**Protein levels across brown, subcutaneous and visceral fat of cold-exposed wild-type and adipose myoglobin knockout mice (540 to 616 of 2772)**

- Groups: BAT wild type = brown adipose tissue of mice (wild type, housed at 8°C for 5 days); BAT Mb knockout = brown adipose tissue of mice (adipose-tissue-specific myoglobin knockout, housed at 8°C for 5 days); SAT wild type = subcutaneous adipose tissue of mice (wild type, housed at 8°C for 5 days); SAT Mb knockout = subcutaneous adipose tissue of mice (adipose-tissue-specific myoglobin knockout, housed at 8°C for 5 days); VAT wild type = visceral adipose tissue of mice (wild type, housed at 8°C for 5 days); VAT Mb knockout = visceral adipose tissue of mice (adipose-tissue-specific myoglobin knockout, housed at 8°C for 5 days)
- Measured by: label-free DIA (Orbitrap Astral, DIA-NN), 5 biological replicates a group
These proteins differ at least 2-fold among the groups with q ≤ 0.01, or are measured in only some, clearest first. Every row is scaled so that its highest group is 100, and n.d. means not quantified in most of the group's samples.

| gene | BAT wild type | BAT Mb knockout | SAT wild type | SAT Mb knockout | VAT wild type | VAT Mb knockout |
| --- | --- | --- | --- | --- | --- | --- |
| Dst | 23 | 22 | 100 | 89 | 82 | 90 |
| Lpgat1 | 16 | 16 | 73 | 100 | 79 | 85 |
| Lama2 | 22 | 20 | 100 | 96 | 92 | 83 |
| Hibadh | 100 | 96 | 21 | 21 | 19 | 17 |
| Mavs | 100 | 100 | 30 | 28 | 25 | 18 |
| Mrpl18 | 97 | 100 | 22 | 20 | 17 | 19 |
| Vdac2 | 100 | 100 | 26 | 25 | 22 | 23 |
| Mrpl27 | 100 | 92 | 20 | 19 | 16 | 17 |
| Sirt4 | 81 | 100 | 16 | 19 | 15 | 15 |
| Mrpl9 | 89 | 100 | 20 | 20 | 16 | 16 |
| Atpaf1 | 99 | 100 | 20 | 24 | 17 | 17 |
| Tfb2m | 100 | 95 | 21 | 15 | 15 | 14 |
| Sntb1 | 17 | 16 | 100 | 72 | 56 | 56 |
| Cxadr | 100 | 82 | 10 | 12 | 20 | 25 |
| Pcyt2 | 97 | 100 | 20 | 22 | 21 | 18 |
| Lonp2 | 84 | 100 | 27 | 21 | 17 | 17 |
| Slc7a6 | 100 | 94 | 18 | 20 | 12 | 18 |
| Pgghg | 20 | 21 | 100 | 85 | 90 | 93 |
| Elac2 | 97 | 100 | 23 | 25 | 25 | 24 |
| Metap1d | 89 | 100 | 21 | 19 | 15 | 16 |
| Pik3cb | 20 | 18 | 100 | 87 | 64 | 74 |
| Tmem177 | 100 | 94 | 28 | 21 | 17 | 19 |
| Tmed3 | 17 | 18 | 87 | 97 | 96 | 100 |
| Tomm40l | 100 | 99 | 19 | 20 | 18 | 22 |
| Camsap3 | 100 | 89 | 16 | 15 | 16 | 15 |
| Mrpl19 | 100 | 93 | 17 | 15 | 16 | 15 |
| Kirrel1 | 18 | 19 | 97 | 100 | 92 | 94 |
| Itih5 | 18 | 17 | 100 | 90 | 93 | 91 |
| Cebpb | 91 | 100 | 19 | 14 | 17 | 18 |
| Ptcd1 | 100 | 84 | 22 | 17 | 19 | 15 |
| Tmem70 | 100 | 94 | 24 | 19 | 13 | 11 |
| Plin4 | 17 | 15 | 100 | 71 | 56 | 57 |
| Slc25a5 | 99 | 100 | 28 | 26 | 19 | 25 |
| Bckdk | 100 | 97 | 33 | 26 | 23 | 20 |
| Got1 | 100 | 80 | 16 | 14 | 13 | 10 |
| Slc11a2 | 97 | 100 | 21 | 19 | 18 | 18 |
| Mrps18a | 77 | 100 | 9 | 11 | 7 | 8 |
| Pgam1 | 100 | 92 | 22 | 21 | 21 | 20 |
| Dap3 | 99 | 100 | 24 | 21 | 18 | 20 |
| Gpd1 | 100 | 99 | 28 | 27 | 21 | 26 |
| Slc25a17 | 100 | 98 | 25 | 24 | 17 | 18 |
| Ndrg3 | 86 | 100 | 19 | 25 | 15 | 16 |
| Gltp | 17 | 18 | 57 | 56 | 79 | 100 |
| Slc16a1 | 95 | 100 | 17 | 16 | 18 | 20 |
| Gcdh | 99 | 100 | 26 | 25 | 19 | 19 |
| Gsn | 23 | 21 | 92 | 98 | 100 | 91 |
| Mrpl55 | 100 | 88 | 16 | 19 | 15 | 18 |
| Col15a1 | 22 | 16 | 70 | 72 | 100 | 85 |
| Tmem65 | 100 | 93 | 28 | 24 | 20 | 21 |
| Clec14a | 100 | 100 | 27 | 25 | 16 | 26 |
| Atp6v0a2 | 86 | 100 | 26 | 22 | 19 | 22 |
| Ugdh | 16 | 14 | 100 | 84 | 55 | 61 |
| Mcam | 20 | 17 | 100 | 83 | 87 | 86 |
| Hibch | 100 | 85 | 26 | 22 | 19 | 19 |
| Mrrf | 100 | 94 | 18 | 18 | 20 | 23 |
| Adap2 | 13 | 17 | 84 | 78 | 94 | 100 |
| Cisd1 | 100 | 87 | 19 | 17 | 16 | 19 |
| Ptcd3 | 96 | 100 | 21 | 19 | 16 | 19 |
| Dcn | 26 | 13 | 96 | 100 | 73 | 83 |
| Myo1d | 19 | 19 | 97 | 89 | 88 | 100 |
| Timm8a1 | 100 | 90 | 12 | 14 | 19 | 12 |
| Slc25a22 | 92 | 100 | 26 | 20 | 17 | 18 |
| Vars2 | 100 | 98 | 26 | 22 | 24 | 22 |
| Uck2 | 100 | 89 | 23 | 22 | 19 | 17 |
| Mrpl41 | 88 | 100 | 18 | 14 | 17 | 15 |
| Bri3bp | 100 | 92 | 17 | 17 | 21 | 22 |
| Rps28 | 100 | 80 | 6 | 6 | 20 | 19 |
| Tmem126b | 100 | 95 | 24 | 19 | 16 | 17 |
| Ncf2 | 10 | 12 | 38 | 52 | 94 | 100 |
| Rcc1l | 99 | 100 | 19 | 20 | 16 | 21 |
| Bdh1 | 100 | 75 | 8 | 13 | 4 | 6 |
| Immp2l | 100 | 92 | 31 | 29 | 19 | 16 |
| Prkaa2 | 96 | 100 | 26 | 28 | 19 | 22 |
| Mix23 | 100 | 76 | 23 | 16 | 21 | 22 |
| Fkbp4 | 100 | 94 | 20 | 23 | 26 | 25 |
| Mrps7 | 100 | 98 | 17 | 17 | 15 | 19 |
| Supv3l1 | 100 | 95 | 27 | 25 | 23 | 23 |